# Protein levels across human testis biopsies with normal spermatogenesis, hypospermatogenesis and Sertoli cell-only syndrome

Formalin-fixed testicular biopsies from men with azoospermia were grouped by histology into three groups. The first had normal spermatogenesis, meaning the cause was obstructive. The second had hypospermatogenesis, where every germ-cell stage is present but reduced in number. The third had Sertoli cell-only syndrome, in which the seminiferous tubules contain Sertoli cells but no germ cells. Proteins were measured by label-free data-independent mass spectrometry.

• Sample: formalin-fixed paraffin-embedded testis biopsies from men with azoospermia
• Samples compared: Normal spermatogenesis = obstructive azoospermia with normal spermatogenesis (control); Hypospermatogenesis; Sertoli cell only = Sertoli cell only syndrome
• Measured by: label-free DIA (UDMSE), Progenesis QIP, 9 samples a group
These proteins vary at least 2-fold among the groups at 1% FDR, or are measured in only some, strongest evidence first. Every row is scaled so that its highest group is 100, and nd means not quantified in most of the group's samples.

| gene | protein name | Normal spermatogenesis | Hypospermatogenesis | Sertoli cell only |
| --- | --- | --- | --- | --- |
| RDH16 | Retinol dehydrogenase 16 | <1 | 50 | 100 |
| TUBA3C/TUBA3D | Tubulin alpha-3C chain | 100 | 21 | <1 |
| DPEP3 | Dipeptidase 3 | 100 | 50 | 4 |
| ESPN | Espin | 3 | 77 | 100 |
| PCYOX1L | Prenylcysteine oxidase 1-like | <1 | 13 | 100 |
| PRSS50 | Probable threonine protease PRSS50 | 100 | 58 | 2 |
| TULP4 | Tubby-related protein 4 | 100 | 21 | 6 |
| ADH1C | Alcohol dehydrogenase 1C | 3 | 24 | 100 |
| IGHG3 | Immunoglobulin heavy constant gamma 3 | 3 | 16 | 100 |
| NSUN7 | Putative methyltransferase NSUN7 | 4 | 61 | 100 |
| SULT1A1 | Sulfotransferase 1A1 | 100 | 42 | 5 |
| H1-6/H1-5 | Histone H1t | 100 | 48 | 11 |
| RNF130/RNF150 | E3 ubiquitin-protein ligase RNF130 | 100 | 38 | 5 |
| HLA-H | Putative HLA class I histocompatibility antigen, alpha chain H | 3 | 16 | 100 |
| STK26 | Serine/threonine-protein kinase 26 | 100 | 26 | 12 |
| CSTF3 | Cleavage stimulation factor subunit 3 | 100 | 82 | 11 |
| POLR2E | DNA-directed RNA polymerases I, II, and III subunit RPABC1 | 100 | 22 | 7 |
| CPNE6 | Copine-6 | 6 | 38 | 100 |
| RAC2 | Ras-related C3 botulinum toxin substrate 2 | 100 | 47 | 6 |
| ANXA2P2 | Putative annexin A2-like protein | 7 | 64 | 100 |
| RTN4 | Reticulon-4 | 100 | 70 | 11 |
| PRDM13 | PR domain zinc finger protein 13 | 6 | 46 | 100 |
| ALKBH5 | RNA demethylase ALKBH5 | 100 | 74 | 17 |
| ARL6IP1 | ADP-ribosylation factor-like protein 6-interacting protein 1 | 100 | 21 | 3 |
| KHDRBS1 | KH domain-containing, RNA-binding, signal transduction-associated protein 1 | 5 | 31 | 100 |
| PALLD | Palladin | 13 | 58 | 100 |
| SPANXC/SPANXD/SPANXB1/… | Sperm protein associated with the nucleus on the X chromosome C | 100 | 50 | 8 |
| RETREG2 | Reticulophagy regulator 2 | 100 | 31 | 7 |
| NUMA1 | Nuclear mitotic apparatus protein 1 | 100 | 37 | 12 |
| MAK | Serine/threonine-protein kinase MAK | 100 | 73 | 9 |
| EIF2S2 | Eukaryotic translation initiation factor 2 subunit 2 | 100 | 36 | 14 |
| H2BC1 | Histone H2B type 1-A | 100 | 62 | 14 |
| PPIE | Peptidyl-prolyl cis-trans isomerase E | 17 | 62 | 100 |
| TMEM109 | Voltage-gated monoatomic cation channel TMEM109 | 9 | 29 | 100 |
| YBX2 | Y-box-binding protein 2 | 100 | 28 | 18 |
| CHCHD6 | MICOS complex subunit MIC25 | 7 | 44 | 100 |
| CAV3 | Caveolin-3 | 6 | 32 | 100 |
| TBC1D5 | TBC1 domain family member 5 | 100 | 15 | 5 |
| FAM9A | Protein FAM9A | 10 | 58 | 100 |
| TKTL1 | Transketolase-like protein 1 | 100 | 76 | 22 |
| MAGEB17 | Melanoma-associated antigen B17 | 100 | 30 | 11 |
| GSTA3 | Glutathione S-transferase A3 | 8 | 9 | 100 |
| RBM17 | Splicing factor 45 | 100 | 54 | 14 |
| H2AX/H2AC1/H2AC21 | Histone H2AX | 100 | 77 | 16 |
| ACTL7B | Actin-like protein 7B | 100 | 21 | 13 |
| EEF1A2 | Elongation factor 1-alpha 2 | 11 | 64 | 100 |
| MYH1 | Myosin-1 | 100 | 66 | 13 |
| GPX4 | Phospholipid hydroperoxide glutathione peroxidase GPX4 | 100 | 41 | 24 |
| ERC1 | ELKS/Rab6-interacting/CAST family member 1 | 18 | 37 | 100 |
| PPP1CC | Serine/threonine-protein phosphatase PP1-gamma catalytic subunit | 100 | 47 | 8 |
| TUBB | Tubulin beta chain | 9 | 34 | 100 |
| MTAP | S-methyl-5'-thioadenosine phosphorylase | 10 | 69 | 100 |
| ATXN10 | Ataxin-10 | 100 | 54 | 25 |
| STT3B | Dolichyl-diphosphooligosaccharide--protein glycosyltransferase subunit STT3B | 100 | 26 | 13 |
| PLXNA4 | Plexin-A4 | 25 | 53 | 100 |
| RPS4Y2 | Small ribosomal subunit protein eS4, Y isoform 2 | 100 | 47 | 12 |
| PDLIM2 | PDZ and LIM domain protein 2 | 13 | 39 | 100 |
| PDLIM5 | PDZ and LIM domain protein 5 | 20 | 59 | 100 |
| PMS2 | Mismatch repair endonuclease PMS2 | 11 | 41 | 100 |
| TKTL2 | Transketolase-like protein 2 | 100 | 46 | 28 |
| CEP170P1 | Cep170-like protein | 100 | 48 | 23 |
| CTPS1 | CTP synthase 1 | 100 | 48 | 22 |
| TUBB1 | Tubulin beta-1 chain | 16 | 29 | 100 |
| EURL | Protein EURL homolog | 15 | 14 | 100 |
| RBBP4 | Histone-binding protein RBBP4 | 100 | 56 | 20 |
| ZNF14 | Zinc finger protein 14 | 15 | 42 | 100 |
| RAP1B/RAP1BL | Ras-related protein Rap-1b | 7 | 23 | 100 |
| VAV2 | Guanine nucleotide exchange factor VAV2 | 100 | 23 | 10 |
| SYCP3 | Synaptonemal complex protein 3 | 13 | 54 | 100 |
| CNP | 2',3'-cyclic-nucleotide 3'-phosphodiesterase | 16 | 26 | 100 |
| AIMP1 | Aminoacyl tRNA synthase complex-interacting multifunctional protein 1 | 24 | 95 | 100 |
| MAP3K15 | Mitogen-activated protein kinase kinase kinase 15 | 100 | 18 | 14 |
| Q9BRP9 | Putative uncharacterized protein MGC13053 | 13 | 56 | 100 |
| NEURL3 | E3 ubiquitin-protein ligase NEURL3 | 20 | 56 | 100 |
| G3BP1 | Ras GTPase-activating protein-binding protein 1 | 100 | 58 | 31 |
| RCN3 | Reticulocalbin-3 | 8 | 16 | 100 |
| KPNA2 | Importin subunit alpha-1 | 100 | 57 | 25 |
| LRRC75A | Leucine-rich repeat-containing protein 75A | 11 | 32 | 100 |
| CAST | Calpastatin | 20 | 65 | 100 |
| RPL35A | Large ribosomal subunit protein eL33 | 100 | 62 | 28 |
| WARS1 | Tryptophan--tRNA ligase, cytoplasmic | 100 | 65 | 28 |
| FGR | Tyrosine-protein kinase Fgr | 100 | 51 | 9 |
| RANBP1 | Ran-specific GTPase-activating protein | 100 | 53 | 33 |
| YBX3 | Y-box-binding protein 3 | 100 | 65 | 27 |
| GSS | Glutathione synthetase | 19 | 77 | 100 |
| CFAP58 | Cilia- and flagella-associated protein 58 | 100 | 34 | 18 |
| HNRNPCL2/HNRNPCL1 | Heterogeneous nuclear ribonucleoprotein C-like 2 | 15 | 47 | 100 |
| SPSB1 | SPRY domain-containing SOCS box protein 1 | 100 | 60 | 24 |
| GNA11 | Guanine nucleotide-binding protein subunit alpha-11 | 22 | 51 | 100 |
| GNAI3 | Guanine nucleotide-binding protein G(i) subunit alpha-3 | 22 | 42 | 100 |
| ELN | Elastin | 12 | 28 | 100 |
| CLTA | Clathrin light chain A | 100 | 51 | 30 |
| CBX1 | Chromobox protein homolog 1 | 25 | 59 | 100 |
| MTERF2 | Transcription termination factor 2, mitochondrial | 18 | 31 | 100 |
| GMPR | GMP reductase 1 | 20 | 42 | 100 |
| ECI2 | Enoyl-CoA delta isomerase 2 | 22 | 97 | 100 |
| SLC2A14/SLC2A3 | Solute carrier family 2, facilitated glucose transporter member 14 | 100 | 48 | 32 |
| ATG3 | Ubiquitin-like-conjugating enzyme ATG3 | 100 | 33 | 21 |
| RIOX1 | Ribosomal oxygenase 1 | 19 | 44 | 100 |
| TRIM28 | Transcription intermediary factor 1-beta | 24 | 49 | 100 |
| ZMYND10 | Zinc finger MYND domain-containing protein 10 | 100 | 64 | 31 |
| ART3 | Ecto-ADP-ribosyltransferase 3 | 100 | 56 | 33 |
| PSMD8 | 26S proteasome non-ATPase regulatory subunit 8 | 100 | 48 | 24 |
| ATP2B3 | Plasma membrane calcium-transporting ATPase 3 | 23 | 71 | 100 |
| BORCS6 | BLOC-1-related complex subunit 6 | 23 | 34 | 100 |
| GATD3 | Glutamine amidotransferase-like class 1 domain-containing protein 3, mitochondrial | 100 | 92 | 16 |
| NID2 | Nidogen-2 | 25 | 62 | 100 |
| SOD3 | Extracellular superoxide dismutase [Cu-Zn] | 17 | 55 | 100 |
| KAT8 | Histone acetyltransferase KAT8 | 17 | 48 | 100 |
| SRRM1 | Serine/arginine repetitive matrix protein 1 | 100 | 66 | 32 |
| SF3A3 | Splicing factor 3A subunit 3 | 100 | 55 | 28 |
| SAR1B | Small COPII coat GTPase SAR1B | 21 | 26 | 100 |
| ASPSCR1 | Tether containing UBX domain for GLUT4 | 100 | 77 | 29 |
| ASRGL1 | Isoaspartyl peptidase/L-asparaginase | 100 | 62 | 38 |
| GPNMB | Transmembrane glycoprotein NMB | 24 | 52 | 100 |
| FAM50B/FAM50A | Protein FAM50B | 100 | 66 | 19 |
| MARCHF7 | E3 ubiquitin-protein ligase MARCHF7 | 21 | 73 | 100 |
| LUC7L2 | Putative RNA-binding protein Luc7-like 2 | 23 | 67 | 100 |
| SUCLG1 | Succinate--CoA ligase [ADP/GDP-forming] subunit alpha, mitochondrial | 28 | 67 | 100 |
| UFL1 | E3 UFM1-protein ligase 1 | 23 | 44 | 100 |
| RAB33B | Ras-related protein Rab-33B | 100 | 58 | 40 |
| TUBA3E | Tubulin alpha-3E chain | 25 | 80 | 100 |
| RBMX/RBMXL1 | RNA-binding motif protein, X chromosome | 29 | 70 | 100 |
| HMGCLL1 | 3-hydroxy-3-methylglutaryl-CoA lyase, cytoplasmic | 100 | 34 | 14 |
| PPP6C | Serine/threonine-protein phosphatase 6 catalytic subunit | 84 | 100 | 22 |
| HLA-A | HLA class I histocompatibility antigen, A alpha chain | 25 | 65 | 100 |
| ERLIN2 | Erlin-2 | 33 | 63 | 100 |
| DNMT1 | DNA (cytosine-5)-methyltransferase 1 | 24 | 36 | 100 |
| UBE2L5 | Ubiquitin-conjugating enzyme E2 L5 | 100 | 53 | 30 |
| RLIG1 | RNA ligase 1 | 23 | 76 | 100 |
| CLPB | Mitochondrial disaggregase | 100 | 60 | 31 |
| CCDC186 | Coiled-coil domain-containing protein 186 | 100 | 48 | 26 |
| MYH8 | Myosin-8 | 25 | 66 | 100 |
| HSP90AA1 | Heat shock protein HSP 90-alpha | 100 | 73 | 36 |
| TXNRD1 | Thioredoxin reductase 1, cytoplasmic | 25 | 57 | 100 |
| LAMP1 | Lysosome-associated membrane glycoprotein 1 | 32 | 57 | 100 |
| MTRR | Methionine synthase reductase | 32 | 67 | 100 |
| MAGEB4 | Melanoma-associated antigen B4 | 29 | 77 | 100 |
| IGHG2 | Immunoglobulin heavy constant gamma 2 | 27 | 67 | 100 |
| SART3 | Spliceosome associated factor 3, U4/U6 recycling protein | 32 | 64 | 100 |
| LCP1 | Plastin-2 | 29 | 78 | 100 |
| ABAT | 4-aminobutyrate aminotransferase, mitochondrial | 23 | 86 | 100 |
| RPL30 | Large ribosomal subunit protein eL30 | 24 | 54 | 100 |
| PARG | Poly(ADP-ribose) glycohydrolase | 20 | 70 | 100 |
| FKBP5 | Peptidyl-prolyl cis-trans isomerase FKBP5 | 27 | 71 | 100 |
| LAMA4 | Laminin subunit alpha-4 | 33 | 54 | 100 |
| TUBB4B | Tubulin beta-4B chain | 100 | 73 | 38 |
| NT5DC1 | 5'-nucleotidase domain-containing protein 1 | 100 | 69 | 34 |
| RAB3C | Ras-related protein Rab-3C | 100 | 44 | 25 |
| POSTN | Periostin | 23 | 51 | 100 |
| CCAR2 | Cell cycle and apoptosis regulator protein 2 | 29 | 52 | 100 |
| ZNF532 | Zinc finger protein 532 | 100 | 54 | 35 |
| SF1 | Splicing factor 1 | 22 | 52 | 100 |
| NDUFV1 | NADH dehydrogenase [ubiquinone] flavoprotein 1, mitochondrial | 32 | 56 | 100 |
| CDS2 | Phosphatidate cytidylyltransferase 2 | 42 | 58 | 100 |
| CFAP74 | Cilia- and flagella-associated protein 74 | 30 | 58 | 100 |
| BLMH | Bleomycin hydrolase | 26 | 60 | 100 |
| SEM1 | Putative protein SEM1, isoform 2 | 100 | 29 | 20 |
| TRA2A | Transformer-2 protein homolog alpha | 31 | 71 | 100 |
| CLEC14A | C-type lectin domain family 14 member A | 28 | 49 | 100 |
| MAGEA4/MAGEA10 | Melanoma-associated antigen 4 | 100 | 75 | 33 |
| POTEF | POTE ankyrin domain family member F | 25 | 41 | 100 |
| PRPS1L1 | Ribose-phosphate pyrophosphokinase 3 | 100 | 65 | 31 |
| SPTY2D1 | Protein SPT2 homolog | 41 | 64 | 100 |
| PIWIL2 | Piwi-like protein 2 | 29 | 51 | 100 |
| TNS3 | Tensin-3 | 26 | 56 | 100 |
| PBXIP1 | Pre-B-cell leukemia transcription factor-interacting protein 1 | 31 | 29 | 100 |
| TOP2A | DNA topoisomerase 2-alpha | 29 | 78 | 100 |
| PMP2 | Myelin P2 protein | 22 | 58 | 100 |
| PLCXD1 | PI-PLC X domain-containing protein 1 | 32 | 42 | 100 |
| ALDOC | Fructose-bisphosphate aldolase C | 34 | 56 | 100 |
| ZYX | Zyxin | 34 | 61 | 100 |
| DGLUCY | D-glutamate cyclase, mitochondrial | 35 | 51 | 100 |
| RNF187 | E3 ubiquitin-protein ligase RNF187 | 30 | 52 | 100 |
| NOP58 | Nucleolar protein 58 | 100 | 69 | 35 |
| DFFA | DNA fragmentation factor subunit alpha | 100 | 60 | 19 |
| OPA1 | Dynamin-like GTPase OPA1, mitochondrial | 31 | 49 | 100 |
| PDGFRA | Platelet-derived growth factor receptor alpha | 33 | 74 | 100 |
| DENND4C | DENN domain-containing protein 4C | 21 | 56 | 100 |
| SNRPB/SNRPN | Small nuclear ribonucleoprotein-associated proteins B and B' | 100 | 74 | 44 |
| UCHL3 | Ubiquitin carboxyl-terminal hydrolase isozyme L3 | 100 | 34 | 27 |
| DYNC1I2 | Cytoplasmic dynein 1 intermediate chain 2 | 100 | 82 | 38 |
| HDGFL3 | Hepatoma-derived growth factor-related protein 3 | 25 | 45 | 100 |
| TUBB3 | Tubulin beta-3 chain | 39 | 56 | 100 |
| CDK3 | Cyclin-dependent kinase 3 | 27 | 90 | 100 |
| KIF5C | Kinesin heavy chain isoform 5C | 32 | 57 | 100 |
| P4HA1 | Prolyl 4-hydroxylase subunit alpha-1 | 32 | 48 | 100 |
| MAP3K1 | Mitogen-activated protein kinase kinase kinase 1 | 22 | 64 | 100 |
| PRMT1 | Protein arginine N-methyltransferase 1 | 100 | 58 | 44 |
| NEFM | Neurofilament medium polypeptide | 32 | 63 | 100 |
| PANK2 | Pantothenate kinase 2, mitochondrial | 100 | 50 | 29 |
| TEX101 | Testis-expressed protein 101 | 100 | 74 | 40 |
| RAN | GTP-binding nuclear protein Ran | 100 | 62 | 46 |
| ADSS2 | Adenylosuccinate synthetase isozyme 2 | 31 | 39 | 100 |
| EIF5 | Eukaryotic translation initiation factor 5 | 100 | 70 | 42 |
| XPNPEP1 | Xaa-Pro aminopeptidase 1 | 28 | 68 | 100 |
| HNRNPK | Heterogeneous nuclear ribonucleoprotein K | 100 | 81 | 49 |
| PAFAH1B1 | Platelet-activating factor acetylhydrolase IB subunit beta | 35 | 67 | 100 |
| HNRNPF | Heterogeneous nuclear ribonucleoprotein F | 100 | 79 | 47 |
| CRKL | Crk-like protein | 100 | 62 | 28 |
| HMOX2 | Heme oxygenase 2 | 100 | 82 | 20 |
| UBE2M | NEDD8-conjugating enzyme Ubc12 | 100 | 59 | 45 |
| CCDC185 | Coiled-coil domain-containing protein 185 | 28 | 73 | 100 |
| IQGAP1 | Ras GTPase-activating-like protein IQGAP1 | 32 | 53 | 100 |
| DCPS | m7GpppX diphosphatase | 25 | 57 | 100 |
| APEX1 | DNA repair nuclease/redox regulator APEX1 | 35 | 59 | 100 |
| SAFB | Scaffold attachment factor B1 | 28 | 47 | 100 |
| MAGEB3 | Melanoma-associated antigen B3 | 33 | 45 | 100 |
| TXNDC5 | Thioredoxin domain-containing protein 5 | 33 | 57 | 100 |
| CTNNA1 | Catenin alpha-1 | 25 | 51 | 100 |
| BLVRB | Flavin reductase (NADPH) | 100 | 89 | 23 |
| COPG1 | Coatomer subunit gamma-1 | 36 | 63 | 100 |
| RPL32 | Large ribosomal subunit protein eL32 | 31 | 66 | 100 |
| CEP170 | Centrosomal protein of 170 kDa | 40 | 57 | 100 |
| COL1A2 | Collagen alpha-2(I) chain | 35 | 53 | 100 |
| HNRNPH2 | Heterogeneous nuclear ribonucleoprotein H2 | 37 | 76 | 100 |
| NAT2 | Arylamine N-acetyltransferase 2 | 35 | 51 | 100 |
| MVP | Major vault protein | 43 | 69 | 100 |
| LSM2 | U6 snRNA-associated Sm-like protein LSm2 | 100 | 69 | 45 |
| BPNT1 | 3'(2'),5'-bisphosphate nucleotidase 1 | 100 | 48 | 39 |
| CAPN2 | Calpain-2 catalytic subunit | 40 | 75 | 100 |
| FARP2 | FERM, ARHGEF and pleckstrin domain-containing protein 2 | 35 | 72 | 100 |
| TAF15 | TATA-binding protein-associated factor 2N | 37 | 64 | 100 |
| TPM2 | Tropomyosin beta chain | 28 | 58 | 100 |
| NANS | N-acetylneuraminate-9-phosphate synthase | 34 | 48 | 100 |
| COL3A1 | Collagen alpha-1(III) chain | 35 | 66 | 100 |
| ATP2A3 | Sarcoplasmic/endoplasmic reticulum calcium ATPase 3 | 36 | 65 | 100 |
| ANXA4 | Annexin A4 | 30 | 66 | 100 |
| H2AZ1/H2AZ2 | Histone H2A.Z | 100 | 74 | 46 |
| COL18A1 | Collagen alpha-1(XVIII) chain | 38 | 46 | 100 |
| PPT1 | Palmitoyl-protein thioesterase 1 | 100 | 59 | 43 |
| TSKS | Testis-specific serine kinase substrate | 40 | 72 | 100 |
| NTMT1 | N-terminal Xaa-Pro-Lys N-methyltransferase 1 | 100 | 59 | 36 |
| UBA3 | NEDD8-activating enzyme E1 catalytic subunit | 100 | 62 | 43 |
| YWHAE | 14-3-3 protein epsilon | 100 | 63 | 48 |
| TMEM131L | Transmembrane protein 131-like | 41 | 72 | 100 |
| COL14A1 | Collagen alpha-1(XIV) chain | 25 | 72 | 100 |
| NDUFV2 | NADH dehydrogenase [ubiquinone] flavoprotein 2, mitochondrial | 100 | 33 | 41 |
| PSMA3 | Proteasome subunit alpha type-3 | 100 | 65 | 41 |
| HNRNPA1 | Heterogeneous nuclear ribonucleoprotein A1 | 38 | 61 | 100 |
| PSMD3 | 26S proteasome non-ATPase regulatory subunit 3 | 34 | 73 | 100 |
| HSPA2 | Heat shock-related 70 kDa protein 2 | 100 | 53 | 42 |
| EIF6 | Eukaryotic translation initiation factor 6 | 100 | 54 | 35 |
| MAT2A | S-adenosylmethionine synthase isoform type-2 | 44 | 68 | 100 |
| LACTB2 | Endoribonuclease LACTB2 | 100 | 54 | 39 |
| RPL7 | Large ribosomal subunit protein uL30 | 39 | 49 | 100 |
| GBP1 | Guanylate-binding protein 1 | 39 | 76 | 100 |
| RBM15 | RNA-binding protein 15 | 34 | 59 | 100 |
| CRIP2 | Cysteine-rich protein 2 | 32 | 76 | 100 |
| ASAP1 | Arf-GAP with SH3 domain, ANK repeat and PH domain-containing protein 1 | 31 | 75 | 100 |
| PGAM4 | Probable phosphoglycerate mutase 4 | 43 | 64 | 100 |
| CRAT | Carnitine O-acetyltransferase | 35 | 43 | 100 |
| MECP2 | Methyl-CpG-binding protein 2 | 45 | 59 | 100 |
| MYH6 | Myosin-6 | 100 | 84 | 39 |
| OSCP1 | Protein OSCP1 | 100 | 71 | 48 |
| TIAM2 | Rho guanine nucleotide exchange factor TIAM2 | 41 | 72 | 100 |
| NIPSNAP1 | Protein NipSnap homolog 1 | 28 | 32 | 100 |
| ZNF622 | Cytoplasmic 60S subunit biogenesis factor ZNF622 | 27 | 69 | 100 |
| TXNL1 | Thioredoxin-like protein 1 | 100 | 69 | 41 |
| NFS1 | Cysteine desulfurase | 100 | 65 | 31 |
| COL1A1 | Collagen alpha-1(I) chain | 42 | 85 | 100 |
| TBCB | Tubulin-folding cofactor B | 39 | 68 | 100 |
| PDAP1 | 28 kDa heat- and acid-stable phosphoprotein | 100 | 78 | 47 |
| TARDBP | TAR DNA-binding protein 43 | 100 | 82 | 48 |
| EIF3G | Eukaryotic translation initiation factor 3 subunit G | 44 | 65 | 100 |
| SH3GLB1 | Endophilin-B1 | 35 | 69 | 100 |
| C9 | Complement component C9 | 37 | 50 | 100 |
| FGF8 | Fibroblast growth factor 8 | 47 | 62 | 100 |
| GNAO1 | Guanine nucleotide-binding protein G(o) subunit alpha | 100 | 57 | 35 |
| CDK14 | Cyclin-dependent kinase 14 | 42 | 66 | 100 |
| HAGH | Hydroxyacylglutathione hydrolase, mitochondrial | 100 | 64 | 46 |
| SNRNP40 | U5 small nuclear ribonucleoprotein 40 kDa protein | 41 | 69 | 100 |
| PARPBP | PCNA-interacting partner | 100 | 65 | 38 |
| TSN | Translin | 100 | 58 | 48 |
| AARSD1 | Alanyl-tRNA editing protein Aarsd1 | 100 | 64 | 50 |
| ATP6V1B1 | V-type proton ATPase subunit B, kidney isoform | 37 | 60 | 100 |
| EMILIN1 | EMILIN-1 | 43 | 63 | 100 |
| CT47A1 | Cancer/testis antigen 47A | 41 | 80 | 100 |
| SCEL | Sciellin | 38 | 81 | 100 |
| PTMA | Prothymosin alpha | 98 | 100 | 38 |
| DDX17 | Probable ATP-dependent RNA helicase DDX17 | 40 | 59 | 100 |
| LUC7L | Putative RNA-binding protein Luc7-like 1 | 100 | 67 | 32 |
| PCCA | Propionyl-CoA carboxylase alpha chain, mitochondrial | 47 | 62 | 100 |
| PSMA5 | Proteasome subunit alpha type-5 | 37 | 86 | 100 |
| DNAJA2 | DnaJ homolog subfamily A member 2 | 41 | 70 | 100 |
| RCN2 | Reticulocalbin-2 | 100 | 73 | 48 |
| TGFBI | Transforming growth factor-beta-induced protein ig-h3 | 46 | 66 | 100 |
| EVI5L | EVI5-like protein | 48 | 70 | 100 |
| EIF4G2 | Eukaryotic translation initiation factor 4 gamma 2 | 100 | 53 | 50 |
| TKFC | Triokinase/FMN cyclase | 47 | 68 | 100 |
| ACOT7 | Cytosolic acyl coenzyme A thioester hydrolase | 100 | 68 | 39 |
| PABPN1 | Polyadenylate-binding protein 2 | 41 | 60 | 100 |
| RBMXL3 | RNA-binding motif protein, X-linked-like-3 | 48 | 65 | 100 |
| CFH | Complement factor H | 33 | 70 | 100 |
| ARL1 | ADP-ribosylation factor-like protein 1 | 100 | 72 | 50 |
| DIABLO | Diablo IAP-binding mitochondrial protein | 34 | 48 | 100 |
| LGALS1 | Galectin-1 | 49 | 69 | 100 |
| PLCB2 | 1-phosphatidylinositol 4,5-bisphosphate phosphodiesterase beta-2 | 34 | 75 | 100 |
| TBC1D25 | TBC1 domain family member 25 | 40 | 63 | 100 |
| POTEKP | Putative beta-actin-like protein 3 | 43 | 54 | 100 |
| SEPTIN6 | Septin-6 | 32 | 55 | 100 |
| RDX | Radixin | 44 | 67 | 100 |
| EIF3L | Eukaryotic translation initiation factor 3 subunit L | 38 | 49 | 100 |
| CPNE7 | Copine-7 | 100 | 67 | 44 |
| ALDH3A1 | Aldehyde dehydrogenase, dimeric NADP-preferring | 40 | 48 | 100 |
| ST13/ST13P5 | Hsc70-interacting protein | 32 | 55 | 100 |
| GORASP2 | Golgi reassembly-stacking protein 2 | 39 | 59 | 100 |
| CCDC88A | Girdin | 38 | 54 | 100 |
| TCEAL3 | Transcription elongation factor A protein-like 3 | 33 | 39 | 100 |
| DHX15 | ATP-dependent RNA helicase DHX15 | 50 | 96 | 100 |
| SNRPD2 | Small nuclear ribonucleoprotein Sm D2 | 100 | 88 | 43 |
| SDHA | Succinate dehydrogenase [ubiquinone] flavoprotein subunit, mitochondrial | 47 | 77 | 100 |
| ME3 | NADP-dependent malic enzyme, mitochondrial | 47 | 81 | 100 |
| EN2 | Homeobox protein engrailed-2 | 49 | 66 | 100 |
| CROCC | Rootletin | 43 | 77 | 100 |
| PSMD7 | 26S proteasome non-ATPase regulatory subunit 7 | 41 | 58 | 100 |
| F2 | Prothrombin | 47 | 55 | 100 |
| GBF1 | Golgi-specific brefeldin A-resistance guanine nucleotide exchange factor 1 | 44 | 52 | 100 |
| NLRP5 | NACHT, LRR and PYD domains-containing protein 5 | 100 | 78 | 48 |
| KRT18 | Keratin, type I cytoskeletal 18 | 45 | 56 | 100 |
| CDK12/CDK6/CDK15 | Cyclin-dependent kinase 12 | 42 | 58 | 100 |
| FGFR4 | Fibroblast growth factor receptor 4 | 48 | 62 | 100 |
| DPT | Dermatopontin | 39 | 51 | 100 |
| NSF | Vesicle-fusing ATPase | 100 | 82 | 49 |
| GARS1 | Glycine--tRNA ligase | 44 | 75 | 100 |
| CCS | Copper chaperone for superoxide dismutase | 100 | 65 | 47 |
| KTN1 | Kinectin | 49 | 65 | 100 |
| CENPV | Centromere protein V | 47 | 52 | 100 |
| STOML2 | Stomatin-like protein 2, mitochondrial | 39 | 42 | 100 |
| PLD1 | Phospholipase D1 | 39 | 67 | 100 |
| KIT | Mast/stem cell growth factor receptor Kit | 41 | 75 | 100 |
| CYC1 | Cytochrome c1, heme protein, mitochondrial | 47 | 56 | 100 |
| MPST | 3-mercaptopyruvate sulfurtransferase | 100 | 56 | 43 |
| H1-2 | Histone H1.2 | 100 | 69 | 39 |
| GNAT1 | Guanine nucleotide-binding protein G(t) subunit alpha-1 | 41 | 57 | 100 |
| LGMN | Legumain | 44 | 74 | 100 |
| CDK13 | Cyclin-dependent kinase 13 | 42 | 63 | 100 |
| MAPK3 | Mitogen-activated protein kinase 3 | 42 | 61 | 100 |
| EPHX1 | Epoxide hydrolase 1 | 45 | 62 | 100 |
| MTUS1 | Microtubule-associated tumor suppressor 1 | 49 | 54 | 100 |
| RAB5B | Ras-related protein Rab-5B | 48 | 79 | 100 |
| HNRNPH3 | Heterogeneous nuclear ribonucleoprotein H3 | 48 | 64 | 100 |
| FXR1 | RNA-binding protein FXR1 | 100 | 58 | 46 |
| ECI1 | Enoyl-CoA delta isomerase 1, mitochondrial | 100 | 75 | 49 |
| MCAM | Cell surface glycoprotein MUC18 | 48 | 53 | 100 |
| GNAT2 | Guanine nucleotide-binding protein G(t) subunit alpha-2 | 100 | 59 | 46 |
| TDRKH | Tudor and KH domain-containing protein | 42 | 61 | 100 |
| SUGT1 | Protein SGT1 homolog | 48 | 57 | 100 |
| ACRBP | Acrosin-binding protein | 100 | 55 | 43 |
| SSB | Lupus La protein | 46 | 69 | 100 |
| PEAK1 | Inactive tyrosine-protein kinase PEAK1 | 42 | 68 | 100 |
| FAAH | Fatty-acid amide hydrolase 1 | 100 | 65 | 42 |
| SNRPD1 | Small nuclear ribonucleoprotein Sm D1 | 100 | 75 | 48 |
| HNRNPUL1 | Heterogeneous nuclear ribonucleoprotein U-like protein 1 | 46 | 61 | 100 |
| DDX3X | ATP-dependent RNA helicase DDX3X | 47 | 56 | 100 |
| HLA-E | HLA class I histocompatibility antigen, alpha chain E | 70 | 100 | 44 |
| HSP90AB3P | Putative heat shock protein HSP 90-beta-3 | 45 | 55 | 100 |
| VPS50 | Syndetin | 100 | 46 | 49 |
| CALU | Calumenin | 46 | 71 | 100 |
| SRSF7 | Serine/arginine-rich splicing factor 7 | 45 | 65 | 100 |
| GRPEL1 | GrpE protein homolog 1, mitochondrial | 100 | 48 | 56 |
| STAT1 | Signal transducer and activator of transcription 1-alpha/beta | 100 | 69 | 47 |
| CALD1 | Caldesmon | 49 | 80 | 100 |
| RRS1 | Ribosome biogenesis regulatory protein homolog | 100 | 78 | 49 |
| RAC1/RAC3 | Ras-related C3 botulinum toxin substrate 1 | 49 | 73 | 100 |
| CNBP | CCHC-type zinc finger nucleic acid binding protein | 49 | 58 | 100 |

Germ-cell proteins such as histone H1t, SPANX, DPEP3, PRSS50 and tubulin alpha-3C are highest with normal spermatogenesis, intermediate in hypospermatogenesis and lowest in Sertoli cell-only tissue. Proteins such as RDH16, ADH1C, PCYOX1L and espin, a component of Sertoli-cell junctions, follow the reverse pattern. Much of this variation therefore reflects changes in the cellular makeup of the tissue rather than regulation within cells, and higher immunoglobulin IGHG3 may point to immune cells.